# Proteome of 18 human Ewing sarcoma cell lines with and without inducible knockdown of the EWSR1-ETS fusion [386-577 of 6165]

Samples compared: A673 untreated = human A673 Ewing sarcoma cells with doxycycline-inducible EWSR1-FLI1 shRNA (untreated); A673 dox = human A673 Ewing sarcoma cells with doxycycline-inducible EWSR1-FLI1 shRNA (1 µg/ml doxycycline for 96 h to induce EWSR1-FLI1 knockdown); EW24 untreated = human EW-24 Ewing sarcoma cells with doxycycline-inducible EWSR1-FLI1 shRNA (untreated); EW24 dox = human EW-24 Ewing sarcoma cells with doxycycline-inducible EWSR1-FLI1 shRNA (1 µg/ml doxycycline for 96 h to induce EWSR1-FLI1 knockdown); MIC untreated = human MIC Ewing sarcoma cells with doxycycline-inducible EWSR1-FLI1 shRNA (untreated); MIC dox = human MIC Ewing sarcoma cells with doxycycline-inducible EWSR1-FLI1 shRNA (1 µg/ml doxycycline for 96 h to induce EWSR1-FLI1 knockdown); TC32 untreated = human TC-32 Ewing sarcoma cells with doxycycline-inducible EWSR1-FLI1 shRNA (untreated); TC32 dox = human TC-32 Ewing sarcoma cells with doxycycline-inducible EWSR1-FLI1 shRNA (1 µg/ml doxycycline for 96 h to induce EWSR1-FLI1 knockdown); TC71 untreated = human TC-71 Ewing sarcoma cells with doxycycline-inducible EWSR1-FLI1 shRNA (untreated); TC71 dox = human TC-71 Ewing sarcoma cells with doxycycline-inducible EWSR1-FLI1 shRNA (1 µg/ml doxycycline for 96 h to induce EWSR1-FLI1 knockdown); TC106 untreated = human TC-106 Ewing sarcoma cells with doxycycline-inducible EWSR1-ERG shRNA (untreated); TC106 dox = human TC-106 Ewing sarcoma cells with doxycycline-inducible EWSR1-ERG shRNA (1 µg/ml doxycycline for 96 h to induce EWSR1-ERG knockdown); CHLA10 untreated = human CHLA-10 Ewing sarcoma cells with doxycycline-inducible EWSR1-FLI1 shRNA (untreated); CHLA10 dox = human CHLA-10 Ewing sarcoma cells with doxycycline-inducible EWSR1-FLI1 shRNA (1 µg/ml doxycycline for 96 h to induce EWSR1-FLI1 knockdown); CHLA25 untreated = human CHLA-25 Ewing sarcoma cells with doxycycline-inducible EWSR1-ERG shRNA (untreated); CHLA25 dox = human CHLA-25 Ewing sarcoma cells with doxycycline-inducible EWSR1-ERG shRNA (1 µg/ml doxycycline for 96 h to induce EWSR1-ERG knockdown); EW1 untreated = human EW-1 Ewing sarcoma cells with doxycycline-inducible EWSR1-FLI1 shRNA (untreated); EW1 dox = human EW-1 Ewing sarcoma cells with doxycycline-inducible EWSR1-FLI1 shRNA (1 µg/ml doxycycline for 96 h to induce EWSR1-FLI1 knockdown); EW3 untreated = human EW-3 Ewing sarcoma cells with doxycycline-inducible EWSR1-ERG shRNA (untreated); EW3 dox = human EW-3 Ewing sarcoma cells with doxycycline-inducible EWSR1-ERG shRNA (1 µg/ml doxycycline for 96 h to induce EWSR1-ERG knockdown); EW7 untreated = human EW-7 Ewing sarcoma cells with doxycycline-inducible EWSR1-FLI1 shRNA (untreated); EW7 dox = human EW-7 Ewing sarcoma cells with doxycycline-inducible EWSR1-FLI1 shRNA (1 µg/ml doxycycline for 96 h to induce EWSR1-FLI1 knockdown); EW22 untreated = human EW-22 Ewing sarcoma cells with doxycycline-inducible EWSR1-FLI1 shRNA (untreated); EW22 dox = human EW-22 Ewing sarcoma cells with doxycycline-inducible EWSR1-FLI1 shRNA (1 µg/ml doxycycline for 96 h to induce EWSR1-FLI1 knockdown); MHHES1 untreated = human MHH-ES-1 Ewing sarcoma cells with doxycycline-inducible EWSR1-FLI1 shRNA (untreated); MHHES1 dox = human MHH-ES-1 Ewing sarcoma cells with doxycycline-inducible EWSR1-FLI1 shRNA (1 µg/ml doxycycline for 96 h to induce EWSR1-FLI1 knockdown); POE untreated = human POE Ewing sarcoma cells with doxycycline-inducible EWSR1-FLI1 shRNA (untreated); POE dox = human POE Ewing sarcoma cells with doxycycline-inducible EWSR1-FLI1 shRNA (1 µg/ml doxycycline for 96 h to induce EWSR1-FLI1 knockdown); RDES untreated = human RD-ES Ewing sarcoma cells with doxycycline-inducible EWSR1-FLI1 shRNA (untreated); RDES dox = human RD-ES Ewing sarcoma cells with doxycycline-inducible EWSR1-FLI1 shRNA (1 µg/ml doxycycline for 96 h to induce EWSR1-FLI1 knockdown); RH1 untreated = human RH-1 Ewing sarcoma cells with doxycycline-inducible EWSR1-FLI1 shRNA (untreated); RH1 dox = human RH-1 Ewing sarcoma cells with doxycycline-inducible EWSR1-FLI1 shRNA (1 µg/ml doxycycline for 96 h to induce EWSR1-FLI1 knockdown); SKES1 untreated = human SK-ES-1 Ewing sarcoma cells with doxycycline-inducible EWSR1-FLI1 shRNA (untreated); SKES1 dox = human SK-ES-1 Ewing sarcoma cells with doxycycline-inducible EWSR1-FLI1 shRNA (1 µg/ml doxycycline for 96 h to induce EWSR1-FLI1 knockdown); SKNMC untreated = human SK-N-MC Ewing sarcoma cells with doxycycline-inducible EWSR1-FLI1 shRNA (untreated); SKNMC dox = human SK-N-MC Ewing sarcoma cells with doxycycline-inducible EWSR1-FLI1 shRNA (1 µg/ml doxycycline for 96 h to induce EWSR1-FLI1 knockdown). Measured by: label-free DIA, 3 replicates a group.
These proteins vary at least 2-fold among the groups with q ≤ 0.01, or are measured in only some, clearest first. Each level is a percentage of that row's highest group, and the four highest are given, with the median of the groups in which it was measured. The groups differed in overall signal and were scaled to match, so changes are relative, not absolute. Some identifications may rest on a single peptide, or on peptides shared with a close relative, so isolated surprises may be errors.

- SDHA  EW1 dox (100), TC32 dox (74), EW1 untreated (69), RH1 dox (68), median of 36 (46)
- HSD17B2  MHHES1 dox (100), TC106 untreated (79), MHHES1 untreated (37), TC106 dox (26), median of 12 (12)
- FSD1  POE dox (100), POE untreated (59), RH1 dox (57), RH1 untreated (45), median of 20 (12)
- TSPYL5  EW22 untreated (100), EW22 dox (86), EW1 untreated (83), EW1 dox (81), median of 36 (42)
- ISYNA1  TC71 untreated (100), TC71 dox (99), EW7 dox (99), TC106 dox (90), median of 36 (41)
- ISCA1  SKES1 dox (100), EW7 dox (80), SKES1 untreated (77), POE untreated (48), median of 32 (15)
- SBF2  EW1 untreated (100), EW1 dox (100), SKES1 dox (65), SKES1 untreated (58), median of 22 (9)
- CISD1  CHLA25 untreated (100), CHLA25 dox (94), MHHES1 untreated (76), MIC dox (66), median of 36 (34)
- CAPN2  RDES dox (100), A673 dox (67), TC32 dox (46), RDES untreated (46), median of 36 (15)
- CAV2  POE untreated (100), TC106 untreated (75), MHHES1 dox (70), POE dox (64), median of 36 (25)
- MMP14  A673 dox (100), POE dox (64), POE untreated (62), A673 untreated (59), median of 32 (22)
- INO80  CHLA10 untreated (100), CHLA10 dox (57), A673 dox (11), EW22 dox (10), median of 36 (5)
- ABL2  RH1 untreated (100), RH1 dox (69), EW3 dox (63), TC32 untreated (61), median of 34 (23)
- TRAPPC1  A673 untreated (100), SKNMC untreated (100), SKNMC dox (94), A673 dox (92), median of 30 (27)
- SGTB  CHLA25 untreated (100), CHLA25 dox (46), TC32 untreated (30), TC32 dox (27), median of 22 (15)
- RACGAP1  MIC untreated (100), POE untreated (95), MIC dox (93), EW7 untreated (90), median of 36 (47)
- MIX23  TC106 dox (100), TC106 untreated (88), POE dox (79), TC32 untreated (69), median of 28 (47)
- SETD7  EW7 dox (100), EW7 untreated (67), TC32 untreated (35), TC32 dox (35), median of 26 (17)
- PSEN1  CHLA10 dox (100), CHLA10 untreated (89), TC32 untreated (69), TC32 dox (61), median of 30 (11)
- UBE2J1  EW1 untreated (100), EW1 dox (86), RDES dox (46), MIC dox (44), median of 36 (13)
- ASPH  RDES dox (100), EW22 dox (86), MHHES1 dox (75), EW22 untreated (71), median of 32 (21)
- WLS  EW22 dox (100), EW22 untreated (95), EW24 untreated (49), MIC untreated (44), median of 36 (11)
- NCOR2  CHLA25 untreated (100), TC106 dox (63), TC106 untreated (55), TC71 dox (52), median of 34 (12)
- HACD2  POE untreated (100), POE dox (86), RDES dox (74), MHHES1 dox (67), median of 36 (24)
- GPATCH11  MIC dox (100), CHLA10 untreated (86), TC71 untreated (84), RDES untreated (83), median of 34 (49)
- COX15  RH1 dox (100), MHHES1 dox (95), SKES1 dox (89), RH1 untreated (88), median of 36 (24)
- CENPH  EW1 dox (100), SKES1 dox (21), TC106 untreated (18), MIC dox (7), median of 28 (2)
- URGCP  EW3 dox (100), SKNMC untreated (98), SKNMC dox (98), EW3 untreated (87), median of 22 (6)
- SUMF2  EW22 dox (100), EW22 untreated (62), SKNMC dox (51), EW24 dox (44), median of 36 (19)
- TMED8  MHHES1 untreated (100), EW3 untreated (73), EW3 dox (70), A673 untreated (69), median of 34 (43)
- SLC44A2  EW22 untreated (100), EW22 dox (97), SKES1 dox (76), SKES1 untreated (52), median of 18 (31)
- SLC29A1  TC106 dox (100), TC106 untreated (98), SKNMC untreated (80), EW1 untreated (72), median of 36 (29)
- CPQ  TC32 untreated (100), TC32 dox (98), MIC dox (61), SKNMC untreated (58), median of 36 (35)
- PMS1  SKES1 dox (100), SKNMC untreated (95), SKNMC dox (92), SKES1 untreated (85), median of 28 (32)
- CYRIB  EW7 untreated (100), EW7 dox (89), MIC untreated (81), MIC dox (78), median of 36 (50)
- CDH11  CHLA10 untreated (100), EW22 dox (90), CHLA10 dox (90), SKNMC untreated (84), median of 36 (19)
- EPDR1  EW22 dox (100), MIC dox (81), EW24 dox (79), MIC untreated (73), median of 30 (36)
- TARBP2  POE untreated (100), SKNMC untreated (99), POE dox (84), SKNMC dox (82), median of 34 (29)
- DTD1  POE untreated (100), POE dox (92), RDES dox (57), TC71 untreated (57), median of 36 (28)
- SPC25  RH1 untreated (100), MIC dox (88), RH1 dox (82), MIC untreated (81), median of 34 (28)
- CASP6  SKES1 dox (100), EW3 dox (87), EW3 untreated (80), SKES1 untreated (69), median of 34 (23)
- HSPG2  TC106 dox (100), CHLA25 untreated (85), TC106 untreated (60), MHHES1 dox (56), median of 36 (16)
- IFIT1  MHHES1 dox (100), MHHES1 untreated (36), POE untreated (<1), RH1 dox (<1), median of 6 (<1)
- DBI  TC106 dox (100), TC106 untreated (54), EW7 untreated (39), EW3 dox (32), median of 32 (5)
- CUEDC2  EW7 dox (100), EW7 untreated (64), CHLA10 dox (51), TC32 dox (42), median of 20 (32)
- ACOX1  POE dox (100), TC106 untreated (86), POE untreated (82), EW24 dox (15), median of 36 (7)
- DCTN3  TC106 dox (100), TC106 untreated (100), EW1 untreated (66), EW1 dox (63), median of 36 (15)
- BUB1B  POE untreated (100), POE dox (58), EW24 untreated (41), RH1 untreated (39), median of 32 (15)
- MAPRE2  RDES dox (100), SKNMC untreated (59), EW24 untreated (59), RDES untreated (57), median of 32 (21)
- OS9  A673 dox (100), A673 untreated (94), MIC dox (21), MIC untreated (18), median of 12 (5)
- RBPMS  RDES dox (100), RDES untreated (50), EW22 dox (49), TC32 dox (48), median of 12 (36)
- DNPH1  EW3 dox (100), EW3 untreated (71), CHLA25 untreated (59), TC71 dox (57), median of 34 (29)
- BMI1  EW22 untreated (100), EW1 dox (100), SKES1 dox (97), EW22 dox (95), median of 36 (18)
- FAM120A  A673 untreated (100), A673 dox (100), EW1 dox (86), TC32 dox (79), median of 36 (56)
- RB1  TC32 dox (100), TC71 untreated (94), TC32 untreated (83), EW1 untreated (68), median of 36 (31)
- NDUFAF4  CHLA10 dox (100), EW3 dox (85), TC106 dox (82), SKES1 dox (74), median of 34 (42)
- WDR81  EW1 dox (100), EW1 untreated (74), EW7 dox (73), SKES1 untreated (73), median of 34 (32)
- CREBBP  SKNMC dox (100), POE untreated (88), MHHES1 untreated (85), POE dox (82), median of 36 (25)
- PDIA5  SKNMC dox (100), SKNMC untreated (99), TC32 untreated (91), EW7 untreated (90), median of 34 (34)
- BCL11B  MIC untreated (100), MIC dox (86), EW3 untreated (41), CHLA25 untreated (33), median of 32 (11)
- SOS1  CHLA10 dox (100), CHLA10 untreated (93), EW22 dox (74), EW22 untreated (68), median of 10 (4)
- TCEAL4  EW3 dox (100), TC71 dox (93), MIC dox (88), EW3 untreated (85), median of 34 (30)
- MTR  CHLA25 untreated (100), CHLA25 dox (75), EW24 untreated (74), EW24 dox (68), median of 34 (39)
- SALL2  TC106 dox (100), TC106 untreated (91), EW1 untreated (33), TC71 untreated (32), median of 20 (23)
- SLC25A25  EW22 untreated (100), EW22 dox (90), SKES1 untreated (69), SKES1 dox (62), median of 10 (49)
- ME1  A673 dox (100), A673 untreated (99), RDES untreated (78), MHHES1 dox (64), median of 32 (10)
- DECR1  CHLA10 untreated (100), CHLA10 dox (99), SKES1 dox (68), MHHES1 dox (65), median of 36 (25)
- UCHL3  SKNMC untreated (100), SKNMC dox (82), CHLA25 untreated (68), CHLA25 dox (47), median of 34 (15)
- RRAS  A673 untreated (100), A673 dox (94), CHLA25 dox (31), EW7 dox (20), median of 20 (10)
- ANGEL2  TC32 dox (100), EW22 dox (93), EW22 untreated (84), TC32 untreated (79), median of 32 (31)
- SHCBP1  MHHES1 untreated (100), RDES dox (95), RDES untreated (87), A673 untreated (84), median of 20 (34)
- PTGR1  MIC untreated (100), MIC dox (94), EW22 dox (69), EW22 untreated (67), median of 26 (16)
- EFHD1  TC32 untreated (100), POE untreated (98), RH1 untreated (89), TC32 dox (73), median of 36 (22)
- CDK16  MHHES1 dox (100), CHLA25 dox (97), SKES1 dox (95), EW22 untreated (93), median of 28 (49)
- B3GAT3  A673 dox (100), A673 untreated (84), EW1 dox (50), CHLA25 dox (43), median of 30 (23)
- SNF8  EW7 untreated (100), RDES dox (97), RDES untreated (90), SKES1 dox (88), median of 36 (23)
- SFXN4  TC71 untreated (100), SKNMC untreated (99), RH1 untreated (92), SKNMC dox (90), median of 22 (38)
- GTPBP3  CHLA10 untreated (100), CHLA10 dox (97), TC71 dox (34), EW7 dox (28), median of 34 (19)
- MAN2A1  EW7 dox (100), EW7 untreated (62), RDES untreated (54), EW3 dox (48), median of 34 (18)
- ABCC4  A673 untreated (100), TC106 untreated (95), TC106 dox (95), A673 dox (81), median of 24 (42)
- PYCR2  TC32 dox (100), TC32 untreated (87), EW7 dox (45), EW7 untreated (36), median of 36 (17)
- MECP2  CHLA10 dox (100), CHLA10 untreated (80), EW7 dox (75), EW22 dox (60), median of 34 (16)
- KIF20A  CHLA10 dox (100), EW7 dox (65), A673 untreated (63), A673 dox (59), median of 36 (31)
- ABHD14B  SKNMC dox (100), SKNMC untreated (94), EW7 dox (87), CHLA25 dox (76), median of 36 (23)
- CASP8  EW24 dox (100), MHHES1 dox (91), TC106 dox (83), EW24 untreated (76), median of 22 (25)
- WBP2  TC71 dox (100), TC106 dox (97), TC106 untreated (96), EW7 dox (78), median of 36 (35)
- TANC1  MHHES1 dox (100), MHHES1 untreated (44), A673 dox (32), CHLA25 dox (29), median of 30 (24)
- RMDN1  RH1 dox (100), RH1 untreated (81), EW7 dox (71), EW1 untreated (61), median of 36 (40)
- PDLIM5  CHLA10 untreated (100), EW7 untreated (96), A673 dox (86), A673 untreated (83), median of 34 (20)
- HAGH  EW7 dox (100), EW3 dox (79), EW7 untreated (61), EW3 untreated (42), median of 36 (19)
- PANK2  EW24 dox (100), EW24 untreated (95), EW22 untreated (87), EW22 dox (82), median of 30 (50)
- COIL  TC106 dox (100), TC106 untreated (85), TC71 dox (63), SKES1 untreated (54), median of 36 (20)
- ETHE1  EW7 dox (100), EW7 untreated (87), TC106 dox (59), CHLA25 dox (37), median of 20 (14)
- PUM2  TC32 dox (100), TC32 untreated (81), MIC dox (79), SKES1 dox (74), median of 28 (53)
- MSRA  TC32 dox (100), TC32 untreated (98), EW3 dox (75), EW3 untreated (71), median of 20 (9)
- MPRIP  MHHES1 dox (100), EW7 dox (69), A673 dox (63), RDES dox (56), median of 28 (18)
- ALDH1B1  EW1 dox (100), RH1 dox (100), CHLA10 dox (85), RH1 untreated (73), median of 32 (28)
- MYCBP2  SKNMC untreated (100), TC71 untreated (89), SKNMC dox (88), TC71 dox (77), median of 28 (21)
- SLC25A17  A673 untreated (100), CHLA25 dox (89), MHHES1 untreated (75), RDES dox (71), median of 34 (29)
- NME4  EW22 dox (100), SKES1 dox (99), EW22 untreated (92), SKES1 untreated (78), median of 34 (27)
- FANCD2  RDES untreated (100), EW1 dox (84), EW22 untreated (77), TC32 dox (71), median of 32 (9)
- MYEF2  EW22 untreated (100), EW22 dox (100), EW3 untreated (91), MIC untreated (88), median of 36 (56)
- HSD17B7  EW24 dox (100), EW24 untreated (67), MHHES1 dox (54), EW3 untreated (41), median of 32 (12)
- C11orf68  RDES dox (100), A673 dox (73), EW22 dox (68), RDES untreated (64), median of 34 (30)
- POLR3E  EW22 untreated (100), SKES1 dox (93), EW22 dox (89), SKES1 untreated (72), median of 28 (22)
- CCDC8  TC71 untreated (100), MHHES1 untreated (97), EW1 untreated (96), SKES1 untreated (93), median of 30 (29)
- PPIF  EW7 dox (100), SKNMC untreated (93), SKNMC dox (91), EW22 untreated (84), median of 36 (49)
- OSTF1  TC106 dox (100), TC32 untreated (91), TC32 dox (90), TC106 untreated (67), median of 26 (14)
- NUDT9  EW24 dox (100), CHLA10 dox (92), EW24 untreated (86), CHLA10 untreated (83), median of 34 (26)
- SMG7  RH1 dox (100), RH1 untreated (95), EW3 dox (81), EW3 untreated (73), median of 10 (63)
- LGMN  A673 dox (100), EW1 dox (45), A673 untreated (42), EW1 untreated (32), median of 28 (12)
- NUP62  EW24 untreated (100), EW3 untreated (100), EW24 dox (97), TC32 untreated (95), median of 36 (66)
- ETFA  TC106 dox (100), EW3 dox (97), CHLA25 dox (82), EW3 untreated (81), median of 36 (41)
- SNAP29  CHLA10 dox (100), CHLA10 untreated (93), TC32 untreated (65), EW3 untreated (64), median of 20 (37)
- ACADVL  EW1 dox (100), TC32 dox (88), A673 dox (81), TC32 untreated (72), median of 36 (30)
- LGALS3BP  A673 dox (100), MHHES1 dox (81), SKNMC dox (64), TC32 untreated (62), median of 34 (42)
- LPP  EW3 dox (100), A673 dox (97), TC32 dox (92), RDES dox (82), median of 32 (33)
- HKDC1  CHLA25 untreated (100), TC106 dox (98), EW3 untreated (74), TC106 untreated (59), median of 34 (15)
- CTSC  SKNMC untreated (100), SKNMC dox (98), EW24 dox (47), SKES1 dox (44), median of 22 (23)
- ANKFY1  EW1 untreated (100), EW1 dox (97), SKNMC untreated (90), SKNMC dox (88), median of 36 (46)
- UBL4A  RH1 dox (100), RH1 untreated (99), SKES1 untreated (94), POE untreated (81), median of 36 (43)
- MICAL3  POE untreated (100), MIC untreated (63), CHLA25 untreated (61), MIC dox (54), median of 16 (19)
- UAP1  EW24 untreated (100), EW24 dox (84), POE untreated (39), TC106 untreated (37), median of 36 (17)
- XRN1  A673 dox (100), A673 untreated (75), CHLA25 dox (72), MIC dox (58), median of 18 (35)
- ZNF512  TC71 dox (100), MIC untreated (94), MIC dox (70), TC106 dox (69), median of 36 (30)
- TAGLN2  A673 dox (100), RDES dox (91), CHLA10 untreated (89), TC32 dox (78), median of 36 (20)
- CDK4  MIC dox (100), MIC untreated (91), SKNMC untreated (32), SKNMC dox (28), median of 36 (14)
- VPS35L  A673 dox (100), A673 untreated (88), EW3 dox (87), EW3 untreated (85), median of 30 (41)
- MPI  EW22 dox (100), EW22 untreated (81), CHLA25 dox (81), CHLA25 untreated (74), median of 36 (34)
- CLN6  SKNMC untreated (100), TC32 dox (89), SKNMC dox (86), POE untreated (82), median of 36 (52)
- SCML2  CHLA25 dox (100), EW3 dox (82), CHLA25 untreated (55), MIC untreated (48), median of 34 (18)
- HLA-G  MHHES1 dox (100), POE untreated (99), EW7 dox (79), EW7 untreated (61), median of 26 (22)
- PLEKHG3  SKES1 dox (100), TC106 dox (84), SKES1 untreated (72), TC106 untreated (69), median of 30 (15)
- DKK1  EW22 dox (100), MHHES1 dox (49), A673 dox (35), EW1 dox (27), median of 14 (8)
- TPX2  RH1 untreated (100), EW1 untreated (79), MIC untreated (77), MIC dox (75), median of 36 (34)
- SLC1A5  TC32 untreated (100), TC106 dox (97), MHHES1 untreated (94), RH1 untreated (76), median of 36 (41)
- STK26  RDES untreated (100), SKES1 dox (96), EW3 dox (91), SKNMC untreated (86), median of 26 (44)
- HK1  CHLA25 dox (100), CHLA25 untreated (64), EW3 dox (58), EW1 dox (53), median of 34 (25)
- CYB5R1  MHHES1 dox (100), MHHES1 untreated (64), EW1 dox (60), EW7 dox (59), median of 36 (19)
- ABCC1  EW22 dox (100), EW22 untreated (88), EW3 dox (45), EW3 untreated (35), median of 36 (14)
- BAG2  RDES untreated (100), RDES dox (84), MHHES1 dox (75), RH1 dox (75), median of 36 (44)
- HMCN1  EW22 dox (100), EW22 untreated (42), EW3 dox (30), A673 dox (27), median of 34 (17)
- NHERF1  TC106 dox (100), EW7 dox (73), A673 dox (67), MHHES1 dox (54), median of 34 (17)
- ACSF3  EW1 dox (100), SKNMC dox (62), EW7 dox (59), SKNMC untreated (51), median of 34 (21)
- ZNF609  POE dox (100), POE untreated (58), EW24 untreated (38), EW24 dox (36), median of 22 (19)
- JCAD  CHLA25 untreated (100), CHLA25 dox (76), EW3 untreated (53), EW3 dox (44), median of 14 (23)
- NT5E  RDES dox (100), A673 dox (55), RDES untreated (20), EW1 dox (20), median of 14 (10)
- ANO10  TC32 dox (100), TC32 untreated (84), CHLA25 dox (59), TC71 untreated (56), median of 34 (22)
- MTMR9  EW22 untreated (100), EW22 dox (93), EW1 untreated (79), RH1 dox (66), median of 36 (32)
- RRM2  TC32 untreated (100), TC106 untreated (91), MIC dox (88), MIC untreated (85), median of 36 (47)
- B3GLCT  TC71 dox (100), TC71 untreated (66), TC32 dox (60), EW22 dox (48), median of 32 (17)
- NUMB  RDES dox (100), A673 dox (87), RDES untreated (84), MIC untreated (74), median of 26 (40)
- PAK4  RH1 untreated (100), RH1 dox (94), A673 untreated (24), CHLA10 untreated (22), median of 36 (14)
- INPP5B  CHLA10 dox (100), CHLA10 untreated (86), EW22 dox (73), EW22 untreated (67), median of 26 (13)
- FUNDC2  SKES1 untreated (100), EW22 dox (75), EW22 untreated (73), SKES1 dox (69), median of 28 (9)
- TMEM63A  MIC untreated (100), MIC dox (65), A673 dox (56), MHHES1 dox (51), median of 36 (18)
- TACC3  EW7 untreated (100), EW7 dox (87), EW3 untreated (76), RH1 untreated (71), median of 36 (33)
- ARHGEF10  TC32 dox (100), TC32 untreated (97), SKES1 untreated (81), A673 dox (72), median of 22 (39)
- SASH1  TC32 dox (100), TC32 untreated (86), POE dox (33), POE untreated (25), median of 12 (6)
- SLC3A2  TC106 dox (100), CHLA10 untreated (74), TC32 untreated (65), TC106 untreated (63), median of 36 (13)
- YES1  EW24 dox (100), EW24 untreated (89), MIC dox (70), MIC untreated (65), median of 36 (22)
- ITPR3  CHLA25 dox (100), MHHES1 untreated (54), POE untreated (46), TC32 dox (44), median of 34 (21)
- PNP  RDES dox (100), RDES untreated (92), TC32 untreated (77), TC71 untreated (73), median of 36 (34)
- GPN3  POE untreated (100), EW24 untreated (93), EW24 dox (88), POE dox (77), median of 36 (38)
- CD59  A673 dox (100), RDES dox (80), A673 untreated (32), EW22 dox (32), median of 36 (8)
- DNMBP  EW3 dox (100), EW3 untreated (77), RDES dox (12), RDES untreated (7), median of 36 (3)
- CD109  TC32 dox (100), A673 dox (92), TC32 untreated (70), A673 untreated (49), median of 14 (16)
- TRIM21  TC32 dox (100), TC32 untreated (72), EW3 dox (69), EW3 untreated (62), median of 32 (40)
- PRTFDC1  CHLA25 untreated (100), MIC dox (80), MIC untreated (79), CHLA25 dox (77), median of 18 (31)
- CRIP2  TC71 dox (100), A673 dox (62), EW7 dox (54), EW1 dox (46), median of 36 (26)
- IL1RAP  RDES untreated (100), EW3 untreated (63), RH1 untreated (58), A673 untreated (55), median of 32 (26)
- COL5A1  A673 untreated (100), A673 dox (81), EW22 untreated (65), EW22 dox (38), median of 8 (<1)
- SERPINB6  EW7 dox (100), POE untreated (97), POE dox (94), A673 dox (78), median of 32 (42)
- LARS2  TC106 dox (100), TC71 dox (95), TC71 untreated (95), EW3 dox (91), median of 34 (53)
- RPP25  MIC untreated (100), MIC dox (88), CHLA25 dox (66), EW3 dox (65), median of 36 (44)
- ANKRD17  RH1 untreated (100), RH1 dox (91), RDES untreated (84), RDES dox (69), median of 36 (10)
- SPATS2L  RDES dox (100), RDES untreated (61), EW1 dox (54), TC71 dox (49), median of 12 (39)
- PIP4K2A  EW7 dox (100), EW7 untreated (90), EW3 dox (74), EW3 untreated (74), median of 34 (13)
- KIFC1  RDES untreated (100), RDES dox (81), A673 untreated (76), MIC untreated (52), median of 34 (28)
- CASK  CHLA25 dox (100), EW22 dox (77), CHLA25 untreated (69), EW3 dox (69), median of 28 (26)
- QSOX1  RDES dox (100), TC106 dox (94), CHLA25 untreated (85), CHLA25 dox (64), median of 30 (27)
- EML3  TC71 untreated (100), TC71 dox (91), EW7 dox (79), EW7 untreated (61), median of 14 (17)
- MMAB  MHHES1 dox (100), EW24 dox (83), SKNMC untreated (83), SKNMC dox (82), median of 36 (39)
- LLPH  TC71 untreated (100), MHHES1 untreated (93), MHHES1 dox (79), TC71 dox (74), median of 36 (37)
- NUTF2  CHLA25 untreated (100), TC106 dox (65), CHLA25 dox (52), TC106 untreated (44), median of 36 (11)
- MEAK7  RDES dox (100), RDES untreated (49), EW1 dox (45), A673 dox (39), median of 34 (20)
- GALNT2  TC32 dox (100), TC32 untreated (95), A673 dox (66), A673 untreated (48), median of 36 (17)
- PNPO  TC106 dox (100), EW7 dox (84), TC106 untreated (80), TC71 dox (78), median of 34 (29)
- GFRA2  EW3 untreated (100), EW3 dox (43), CHLA10 untreated (12), CHLA25 untreated (8), median of 22 (5)
- ZYX  RDES dox (100), EW22 dox (84), RDES untreated (82), A673 dox (77), median of 36 (20)
- MPP2  EW24 dox (100), SKNMC dox (81), EW24 untreated (77), CHLA25 dox (68), median of 14 (32)
- BCL2L1  RDES dox (100), A673 dox (76), MHHES1 dox (61), EW22 dox (60), median of 28 (32)